Proteome response of cultured human cells to three covalent PIN1 inhibitors

Cultured human cells were treated with one of three covalent inhibitors of PIN1 (CL41, CL71 or CL74) or with the DMSO vehicle, and whole-cell proteomes were compared using isobaric tags. PIN1 is a peptidyl-prolyl cis-trans isomerase that acts on phosphorylated Ser/Thr-Pro motifs and influences the stability and activity of many signalling and cell-cycle proteins. Covalent inhibitors carry a reactive electrophile that binds a cysteine in the enzyme's active site. The cell line used is not specified.

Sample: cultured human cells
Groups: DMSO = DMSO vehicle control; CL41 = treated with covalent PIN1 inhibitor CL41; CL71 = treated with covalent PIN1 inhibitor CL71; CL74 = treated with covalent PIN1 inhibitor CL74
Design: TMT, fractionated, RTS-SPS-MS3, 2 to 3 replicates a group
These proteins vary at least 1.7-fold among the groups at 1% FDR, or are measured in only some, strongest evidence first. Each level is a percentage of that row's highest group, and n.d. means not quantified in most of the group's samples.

| gene | name | DMSO | CL41 | CL71 | CL74 |
| --- | --- | --- | --- | --- | --- |
| OSGIN1 | Oxidative stress-induced growth inhibitor 1 | 5 | 100 | 36 | 28 |
| HMOX1 | Heme oxygenase 1 | 9 | 100 | 44 | 33 |
| FTL | Ferritin light chain | 10 | 100 | 50 | 27 |
| SRXN1 | Sulfiredoxin-1 | 16 | 100 | 83 | 69 |
| CYP4F11 | Cytochrome P450 4F11 | 20 | 85 | 100 | 85 |
| ACAT1 | Acetyl-CoA acetyltransferase, mitochondrial | 100 | 47 | 71 | 22 |
| CDKN1A | Cyclin-dependent kinase inhibitor 1 | 19 | 100 | 68 | 24 |
| USP48 | Ubiquitin carboxyl-terminal hydrolase 48 | 100 | 23 | 44 | 54 |
| ALAS1 | 5-aminolevulinate synthase, non-specific, mitochondrial | 29 | 79 | 100 | 66 |
| ABHD4 | (Lyso)-N-acylphosphatidylethanolamine lipase | 23 | 100 | 76 | 76 |
| FTH1 | Ferritin heavy chain | 20 | 100 | 38 | 24 |
| GDF15 | Growth/differentiation factor 15 | 25 | 100 | 74 | 52 |
| MAP2 | Microtubule-associated protein 2 | 30 | 100 | 95 | 70 |
| CBR3 | Carbonyl reductase [NADPH] 3 | 30 | 98 | 100 | 73 |
| HECW1 | E3 ubiquitin-protein ligase HECW1 | 30 | 100 | 94 | 65 |
| GCLM | Glutamate--cysteine ligase regulatory subunit | 34 | 100 | 85 | 88 |
| FBXW11 | F-box/WD repeat-containing protein 11 | 23 | 100 | 34 | 24 |
| NFE2L2 | Nuclear factor erythroid 2-related factor 2 | 29 | 95 | 100 | 97 |
| PDE4B | 3',5'-cyclic-AMP phosphodiesterase 4B | 100 | 30 | 38 | 65 |
| CDCA7 | Cell division cycle-associated protein 7 | 100 | 30 | 38 | 92 |
| IFRD1 | Interferon-related developmental regulator 1 | 32 | 100 | 48 | 52 |
| SLC7A11 | Cystine/glutamate transporter | 33 | 100 | 94 | 79 |
| GCLC | Glutamate--cysteine ligase catalytic subunit | 39 | 92 | 89 | 100 |
| RSRP1 | Arginine/serine-rich protein 1 | 36 | 100 | 57 | 32 |
| AKR1C3 | Aldo-keto reductase family 1 member C3 | 32 | 63 | 72 | 100 |
| CYP24A1 | 1,25-dihydroxyvitamin D(3) 24-hydroxylase, mitochondrial | 100 | 35 | 53 | 77 |
| SOX4 | Transcription factor SOX-4 | 100 | 25 | 34 | 59 |
| SLC38A2 | Sodium-coupled neutral amino acid symporter 2 | 100 | 54 | 39 | 67 |
| STMN3 | Stathmin-3 | 100 | 35 | 47 | 66 |
| NQO1 | NAD(P)H dehydrogenase [quinone] 1 | 39 | 86 | 84 | 100 |
| TNS4 | Tensin-4 | 100 | 40 | 47 | 72 |
| SORL1 | Sortilin-related receptor | 100 | 41 | 49 | 64 |
| SCARA3 | Scavenger receptor class A member 3 | 100 | 37 | 56 | 82 |
| IVNS1ABP | Influenza virus NS1A-binding protein | 100 | 42 | 48 | 84 |
| GLA | Alpha-galactosidase A | 45 | 100 | 96 | 71 |
| CYP51A1 | Lanosterol 14-alpha demethylase | 100 | 44 | 66 | 81 |
| GPX4 | Phospholipid hydroperoxide glutathione peroxidase GPX4 | 100 | 47 | 44 | 62 |
| CCNE1 | G1/S-specific cyclin-E1 | 44 | 93 | 100 | 66 |
| KITLG | Kit ligand | 100 | 43 | 53 | 76 |
| NCOA4 | Nuclear receptor coactivator 4 | 37 | 100 | 78 | 56 |
| TNFSF9 | Tumor necrosis factor ligand superfamily member 9 | 39 | 100 | 70 | 48 |
| HOXB8 | Homeobox protein Hox-B8 | 100 | 38 | 40 | 67 |
| RHOBTB3 | Rho-related BTB domain-containing protein 3 | 100 | 41 | 68 | 95 |
| PATZ1 | POZ-, AT hook-, and zinc finger-containing protein 1 | 100 | 41 | 44 | 82 |
| GULP1 | PTB domain-containing engulfment adapter protein 1 | 42 | 79 | 100 | 79 |
| KIAA1217 | Sickle tail protein homolog | 45 | 97 | 100 | 81 |
| LGALS8 | Galectin-8 | 46 | 100 | 82 | 63 |
| TRDMT1 | tRNA (cytosine(38)-C(5))-methyltransferase | 100 | 44 | 54 | 83 |
| DZIP3 | E3 ubiquitin-protein ligase DZIP3 | 100 | 39 | 70 | 75 |
| DNAJB4 | DnaJ homolog subfamily B member 4 | 45 | 99 | 100 | 78 |
| ZMYM3 | Zinc finger MYM-type protein 3 | 100 | 47 | 61 | 76 |
| NUMBL | Numb-like protein | 47 | 100 | 92 | 73 |
| CLU | Clusterin | 47 | 100 | 69 | 69 |
| TFAP4 | Transcription factor AP-4 | 100 | 46 | 48 | 90 |
| WDR45 | WD repeat domain phosphoinositide-interacting protein 4 | 46 | 100 | 84 | 61 |
| RBIS | Ribosomal biogenesis factor | 51 | 100 | 44 | 56 |
| WSB1 | WD repeat and SOCS box-containing protein 1 | 42 | 85 | 100 | 64 |
| SFN | 14-3-3 protein sigma | 50 | 100 | 96 | 72 |
| SESN2 | Sestrin-2 | 40 | 100 | 72 | 47 |
| ITPRID2 | Protein ITPRID2 | 100 | 49 | 71 | 82 |
| NIBAN1 | Protein Niban 1 | 44 | 100 | 74 | 49 |
| CTSV | Cathepsin L2 | 48 | 100 | 92 | 70 |
| TNFRSF10B | Tumor necrosis factor receptor superfamily member 10B | 47 | 100 | 81 | 45 |
| CDC25B | M-phase inducer phosphatase 2 | 100 | 51 | 58 | 92 |
| CHPF2 | Chondroitin sulfate glucuronyltransferase | 47 | 100 | 85 | 57 |
| DDX11L8 | Putative ATP-dependent DNA helicase DDX11-like protein 8 | 100 | 44 | 52 | 86 |
| HSPA6 | Heat shock 70 kDa protein 6 | 51 | 100 | 84 | 65 |
| ABCB6 | ATP-binding cassette sub-family B member 6 | 41 | 85 | 100 | 89 |
| CIBAR1 | CBY1-interacting BAR domain-containing protein 1 | 100 | 51 | 59 | 96 |
| GPC1 | Glypican-1 | 51 | 81 | 84 | 100 |
| SGO2 | Shugoshin 2 | 44 | 100 | 76 | 59 |
| TOPORS | E3 ubiquitin-protein ligase Topors | 97 | 45 | 57 | 100 |
| RTEL1 | Regulator of telomere elongation helicase 1 | 100 | 44 | 52 | 83 |
| ME1 | NADP-dependent malic enzyme | 52 | 97 | 100 | 89 |
| HSPA1A | Heat shock 70 kDa protein 1A | 49 | 100 | 75 | 61 |
| CKAP2 | Cytoskeleton-associated protein 2 | 49 | 100 | 78 | 57 |
| APOL2 | Apolipoprotein L2 | 50 | 100 | 86 | 69 |
| MTUS1 | Microtubule-associated tumor suppressor 1 | 100 | 52 | 59 | 74 |
| PIR | Pirin | 49 | 94 | 100 | 94 |
| SERPINB8 | Serpin B8 | 53 | 100 | 80 | 55 |
| AEN | Apoptosis-enhancing nuclease | 62 | 100 | 48 | 58 |
| HKDC1 | Hexokinase HKDC1 | 46 | 90 | 87 | 100 |
| PHLDA3 | Pleckstrin homology-like domain family A member 3 | 51 | 100 | 96 | 54 |
| ESCO2 | N-acetyltransferase ESCO2 | 63 | 52 | 100 | 83 |
| TRIM16 | Tripartite motif-containing protein 16 | 51 | 60 | 63 | 100 |
| CCND1 | G1/S-specific cyclin-D1 | 51 | 100 | 86 | 52 |
| TIAM1 | Rho guanine nucleotide exchange factor TIAM1 | 100 | 53 | 60 | 68 |
| RAP1GAP | Rap1 GTPase-activating protein 1 | 69 | 48 | 70 | 100 |
| GPX1 | Glutathione peroxidase 1 | 100 | 59 | 51 | 51 |
| BRIP1 | Fanconi anemia group J protein | 100 | 50 | 66 | 89 |
| GPAT3 | Glycerol-3-phosphate acyltransferase 3 | 51 | 100 | 97 | 87 |
| DDX11 | ATP-dependent DNA helicase DDX11 | 100 | 54 | 61 | 95 |
| SELENOH | Selenoprotein H | 100 | 46 | 50 | 56 |
| MGA | MAX gene-associated protein | 100 | 55 | 64 | 86 |
| RSAD1 | Radical S-adenosyl methionine domain-containing protein 1, mitochondrial | 100 | 50 | 53 | 78 |
| FANCA | Fanconi anemia group A protein | 100 | 49 | 55 | 76 |
| CCN1 | CCN family member 1 | 45 | 100 | 80 | 67 |
| SORT1 | Sortilin | 100 | 48 | 76 | 89 |
| JADE2 | E3 ubiquitin-protein ligase Jade-2 | 100 | 46 | 50 | 71 |
| SENP7 | Sentrin-specific protease 7 | 74 | 52 | 67 | 100 |
| CLK1 | Dual specificity protein kinase CLK1 | 55 | 100 | 75 | 63 |
| FADS1 | Acyl-CoA (8-3)-desaturase | 97 | 53 | 80 | 100 |
| RCCD1 | RCC1 domain-containing protein 1 | 100 | 46 | 57 | 70 |
| MKS1 | Tectonic-like complex member MKS1 | 100 | 45 | 66 | 83 |
| RNF220 | E3 ubiquitin-protein ligase RNF220 | 100 | 52 | 50 | 81 |
| CDT1 | DNA replication factor Cdt1 | 84 | 100 | 48 | 71 |
| ETAA1 | Ewing's tumor-associated antigen 1 | 87 | 37 | 71 | 100 |
| HERC4 | Probable E3 ubiquitin-protein ligase HERC4 | 100 | 57 | 99 | 99 |
| UNKL | Putative E3 ubiquitin-protein ligase UNKL | 52 | 100 | 93 | 73 |
| EXO1 | Exonuclease 1 | 98 | 52 | 88 | 100 |
| MLPH | Melanophilin | 100 | 53 | 68 | 99 |
| FDX1 | Adrenodoxin, mitochondrial | 100 | 52 | 71 | 73 |
| SPA17 | Sperm surface protein Sp17 | 100 | 49 | 68 | 79 |
| TXNL4B | Thioredoxin-like protein 4B | 54 | 100 | 78 | 69 |
| PDLIM3 | PDZ and LIM domain protein 3 | 53 | 75 | 100 | 78 |
| HSPB8 | Heat shock protein beta-8 | 48 | 96 | 100 | 81 |
| CCNE2 | G1/S-specific cyclin-E2 | 56 | 51 | 100 | 69 |
| SP6 | Transcription factor Sp6 | 49 | 100 | 76 | 50 |
| PSAP | Prosaposin | 53 | 100 | 79 | 62 |
| ITGB4 | Integrin beta-4 | 100 | 55 | 69 | 79 |
| WEE1 | Wee1-like protein kinase | 90 | 52 | 73 | 100 |
| CYB5R1 | NADH-cytochrome b5 reductase 1 | 55 | 100 | 74 | 65 |
| ELFN2 | Protein phosphatase 1 regulatory subunit 29 | 100 | 51 | 64 | 75 |
| RECQL4 | ATP-dependent DNA helicase Q4 | 100 | 52 | 65 | 92 |
| TYMS | Thymidylate synthase | 100 | 51 | 67 | 91 |
| SQSTM1 | Sequestosome-1 | 55 | 100 | 67 | 92 |
| SLC12A7 | Solute carrier family 12 member 7 | 100 | 56 | 65 | 89 |
| ITM2B | Integral membrane protein 2B | 51 | 100 | 73 | 51 |
| IRS1 | Insulin receptor substrate 1 | 100 | 63 | 57 | 83 |
| RNASEL | 2-5A-dependent ribonuclease | 50 | 100 | 75 | 68 |
| ODC1 | Ornithine decarboxylase | 100 | 57 | 50 | 66 |
| ZNF385A | Zinc finger protein 385A | 100 | 51 | 65 | 70 |
| GSR | Glutathione reductase, mitochondrial | 57 | 93 | 98 | 100 |
| HTATIP2 | Protein HTATIP2 | 57 | 100 | 100 | 87 |
| FAAP100 | Fanconi anemia core complex-associated protein 100 | 100 | 54 | 69 | 88 |
| MELK | Maternal embryonic leucine zipper kinase | 100 | 55 | 66 | 83 |
| RAD18 | E3 ubiquitin-protein ligase RAD18 | 89 | 56 | 58 | 100 |
| BLVRB | Flavin reductase (NADPH) | 55 | 100 | 90 | 85 |
| BRCA2 | Breast cancer type 2 susceptibility protein | 100 | 56 | 79 | 99 |
| SOD1 | Superoxide dismutase [Cu-Zn] | 46 | 100 | 94 | 81 |
| PCGF6 | Polycomb group RING finger protein 6 | 100 | 60 | 53 | 85 |
| PTGES2 | Prostaglandin E synthase 2 | 100 | 89 | 56 | 77 |
| PHF19 | PHD finger protein 19 | 100 | 60 | 53 | 77 |
| B4GALNT1 | Beta-1,4 N-acetylgalactosaminyltransferase 1 | 48 | 93 | 100 | 80 |
| ARG2 | Arginase-2, mitochondrial | 89 | 100 | 51 | 69 |
| TSPYL2 | Testis-specific Y-encoded-like protein 2 | 52 | 100 | 81 | 65 |
| ITPKC | Inositol-trisphosphate 3-kinase C | 55 | 100 | 83 | 73 |
| LIX1L | LIX1-like protein | 100 | 51 | 53 | 72 |
| RNF216 | E3 ubiquitin-protein ligase RNF216 | 67 | 51 | 65 | 100 |
| IRS2 | Insulin receptor substrate 2 | 52 | 100 | 81 | 73 |
| TEDC2 | Tubulin epsilon and delta complex protein 2 | 100 | 55 | 58 | 80 |
| ETS1 | Protein C-ets-1 | 60 | 100 | 82 | 48 |
| METTL17 | Ribosome assembly protein METTL17, mitochondrial | 100 | 57 | 71 | 89 |
| RCOR2 | REST corepressor 2 | 100 | 48 | 56 | 72 |
| ISCA2 | Iron-sulfur cluster assembly 2 homolog, mitochondrial | 100 | 56 | 72 | 90 |
| CPA4 | Carboxypeptidase A4 | 100 | 68 | 51 | 68 |
| ZNF827 | Zinc finger protein 827 | 100 | 50 | 60 | 71 |
| TIMM8B | Mitochondrial import inner membrane translocase subunit Tim8 B | 100 | 46 | 63 | 65 |
| ABHD5 | 1-acylglycerol-3-phosphate O-acyltransferase ABHD5 | 54 | 100 | 81 | 55 |
| ALDH3B1 | Aldehyde dehydrogenase family 3 member B1 | 100 | 53 | 71 | 86 |
| VSIR | V-type immunoglobulin domain-containing suppressor of T-cell activation | 100 | 55 | 77 | 89 |
| DYNC2I2 | Cytoplasmic dynein 2 intermediate chain 2 | 100 | 54 | 70 | 85 |
| KCNAB2 | Voltage-gated potassium channel subunit beta-2 | 55 | 100 | 91 | 83 |
| SFXN5 | Sideroflexin-5 | 53 | 97 | 100 | 69 |
| TCEAL4 | Transcription elongation factor A protein-like 4 | 100 | 55 | 52 | 78 |
| NAV3 | Neuron navigator 3 | 54 | 100 | 91 | 87 |
| LIAS | Lipoyl synthase, mitochondrial | 100 | 56 | 52 | 74 |
| ESRP1 | Epithelial splicing regulatory protein 1 | 100 | 57 | 64 | 81 |
| SSBP4 | Single-stranded DNA-binding protein 4 | 100 | 51 | 58 | 78 |
| OBI1 | ORC ubiquitin ligase 1 | 100 | 57 | 65 | 87 |
| SERPINE1 | Plasminogen activator inhibitor 1 | 49 | 100 | 69 | 87 |
| G2E3 | G2/M phase-specific E3 ubiquitin-protein ligase | 100 | 58 | 54 | 96 |
| SREBF1 | Sterol regulatory element-binding protein 1 | 100 | 51 | 50 | 69 |
| HSPA13 | Heat shock 70 kDa protein 13 | 56 | 100 | 72 | 66 |
| PCLAF | PCNA-associated factor | 100 | 56 | 69 | 82 |
| STC2 | Stanniocalcin-2 | 53 | 100 | 54 | 61 |
| BSDC1 | BSD domain-containing protein 1 | 55 | 100 | 84 | 72 |
| STK17A | Serine/threonine-protein kinase 17A | 56 | 88 | 100 | 70 |
| LRP11 | Low-density lipoprotein receptor-related protein 11 | 92 | 53 | 100 | 97 |
| CKB | Creatine kinase B-type | 100 | 56 | 73 | 80 |
| P3H4 | Endoplasmic reticulum protein SC65 | 100 | 48 | 50 | 66 |
| ZNF618 | Zinc finger protein 618 | 100 | 53 | 67 | 75 |
| C4B | Complement C4-B | 55 | 100 | 81 | 82 |
| MDM2 | E3 ubiquitin-protein ligase Mdm2 | 58 | 100 | 79 | 56 |
| IFT172 | Intraflagellar transport protein 172 homolog | 100 | 55 | 60 | 76 |
| F3 | Tissue factor | 100 | 55 | 46 | 64 |
| TROAP | Tastin | 54 | 100 | 59 | 58 |
| LRRC45 | Leucine-rich repeat-containing protein 45 | 99 | 55 | 82 | 100 |
| NECTIN3 | Nectin-3 | 100 | 54 | 66 | 82 |
| ATAD5 | ATPase family AAA domain-containing protein 5 | 96 | 52 | 67 | 100 |
| AEBP2 | Zinc finger protein AEBP2 | 100 | 55 | 88 | 99 |
| FBXL6 | F-box/LRR-repeat protein 6 | 100 | 51 | 76 | 70 |
| RASSF3 | Ras association domain-containing protein 3 | 100 | 55 | 77 | 93 |
| ZNF518A | Zinc finger protein 518A | 100 | 58 | 75 | 91 |
| JAG2 | Protein jagged-2 | 100 | 62 | 51 | 68 |
| CCND3 | G1/S-specific cyclin-D3 | 50 | 100 | 98 | 66 |
| FOSL1 | Fos-related antigen 1 | 57 | 100 | 82 | 75 |
| NOVA2 | RNA-binding protein Nova-2 | 100 | 53 | 55 | 70 |
| SLF2 | SMC5-SMC6 complex localization factor protein 2 | 82 | 54 | 64 | 100 |
| EID2 | EP300-interacting inhibitor of differentiation 2 | 53 | 83 | 100 | 74 |
| ASB7 | Ankyrin repeat and SOCS box protein 7 | 52 | 82 | 100 | 76 |
| CIAO3 | Cytosolic iron-sulfur assembly component 3 | 100 | 57 | 64 | 85 |
| DHX34 | Probable ATP-dependent RNA helicase DHX34 | 100 | 53 | 71 | 92 |
| GPATCH2L | G patch domain-containing protein 2-like | 53 | 100 | 69 | 64 |
| GTF2IRD1 | General transcription factor II-I repeat domain-containing protein 1 | 100 | 53 | 64 | 74 |
| FIZ1 | Flt3-interacting zinc finger protein 1 | 100 | 45 | 52 | 82 |
| MUTYH | Adenine DNA glycosylase | 100 | 37 | 61 | 79 |
| GLI2 | Zinc finger protein GLI2 | 100 | 46 | 44 | 69 |
| FGFBP1 | Fibroblast growth factor-binding protein 1 | 84 | 50 | 59 | 100 |
| CAPN15 | Calpain-15 | 100 | 55 | 67 | 85 |
| IQCA1L | IQ and AAA domain-containing protein 1-like | 47 | 94 | 87 | 100 |
| ZNF593 | Zinc finger protein 593 | 56 | 100 | 59 | 55 |
| PKMYT1 | Membrane-associated tyrosine- and threonine-specific cdc2-inhibitory kinase | 100 | 57 | 66 | 85 |
| PTPRU | Receptor-type tyrosine-protein phosphatase U | 90 | 56 | 82 | 100 |
| CDKN2B | Cyclin-dependent kinase 4 inhibitor B | 49 | 100 | 81 | 60 |
| MMP15 | Matrix metalloproteinase-15 | 100 | 57 | 63 | 92 |
| ZNF227 | Zinc finger protein 227 | 55 | 100 | 83 | 69 |
| DCAF11 | DDB1- and CUL4-associated factor 11 | 99 | 56 | 89 | 100 |
| MAGEA2 | Melanoma-associated antigen 2 | 48 | 100 | 84 | 71 |
| RAD51AP1 | RAD51-associated protein 1 | 84 | 57 | 76 | 100 |
| LIPH | Lipase member H | 55 | 90 | 100 | 76 |
| NHS | Actin remodeling regulator NHS | 100 | 55 | 71 | 92 |
| EPDR1 | Mammalian ependymin-related protein 1 | 53 | 100 | 95 | 71 |
| GLT8D1 | Glycosyltransferase 8 domain-containing protein 1 | 100 | 56 | 61 | 83 |
| BPGM | Bisphosphoglycerate mutase | 57 | 97 | 100 | 77 |
| ZIC2 | Zinc finger protein ZIC 2 | 100 | 57 | 71 | 91 |
| ARHGEF19 | Rho guanine nucleotide exchange factor 19 | 96 | 55 | 62 | 100 |
| SNX16 | Sorting nexin-16 | 56 | 86 | 100 | 76 |
| KBTBD4 | Kelch repeat and BTB domain-containing protein 4 | 100 | 55 | 68 | 90 |
| FAM161A | Protein FAM161A | 100 | 54 | 71 | 95 |
| SLC20A1 | Sodium-dependent phosphate transporter 1 | 100 | 56 | 62 | 83 |
| CENATAC | Centrosomal AT-AC splicing factor | 56 | 100 | 85 | 72 |
| MICB | MHC class I polypeptide-related sequence B | 57 | 78 | 100 | 55 |
| JUN | Transcription factor Jun | 57 | 100 | 89 | 68 |
| GBA2 | Non-lysosomal glucosylceramidase | 57 | 93 | 100 | 67 |
| ZNF600 | Zinc finger protein 600 | 57 | 91 | 100 | 76 |
| SPG11 | Spatacsin | 100 | 58 | 68 | 83 |
| UNC13D | Protein unc-13 homolog D | 100 | 50 | 68 | 77 |
| TRIML2 | Probable E3 ubiquitin-protein ligase TRIML2 | 56 | 90 | 88 | 100 |
| CTSL | Procathepsin L | 57 | 100 | 80 | 70 |
| SCNM1 | Sodium channel modifier 1 | 67 | 100 | 55 | 69 |
| PIM2 | Serine/threonine-protein kinase pim-2 | 44 | 100 | 91 | 75 |
| ZNF692 | Zinc finger protein 692 | 100 | 72 | 49 | 74 |
| LAMA5 | Laminin subunit alpha-5 | 100 | 63 | 54 | 72 |
| FN1 | Fibronectin | 57 | 100 | 78 | 85 |
| ZMYND19 | Zinc finger MYND domain-containing protein 19 | 73 | 57 | 68 | 100 |
| WNT10B | Protein Wnt-10b | 78 | 56 | 83 | 100 |
| KCTD5 | BTB/POZ domain-containing protein KCTD5 | 56 | 100 | 84 | 69 |

All three compounds raise classic NRF2 target proteins, including HMOX1, OSGIN1, SRXN1, GCLM, SLC7A11, NQO1 and ferritin, together with NRF2 (NFE2L2) itself. The rise is generally strongest with CL41. Such an antioxidant response is typical of reactive electrophiles and may reflect the compounds' chemistry rather than loss of PIN1 activity. CDKN1A (p21) and GDF15 also increase, most with CL41, which points to activation of a p53-type stress response.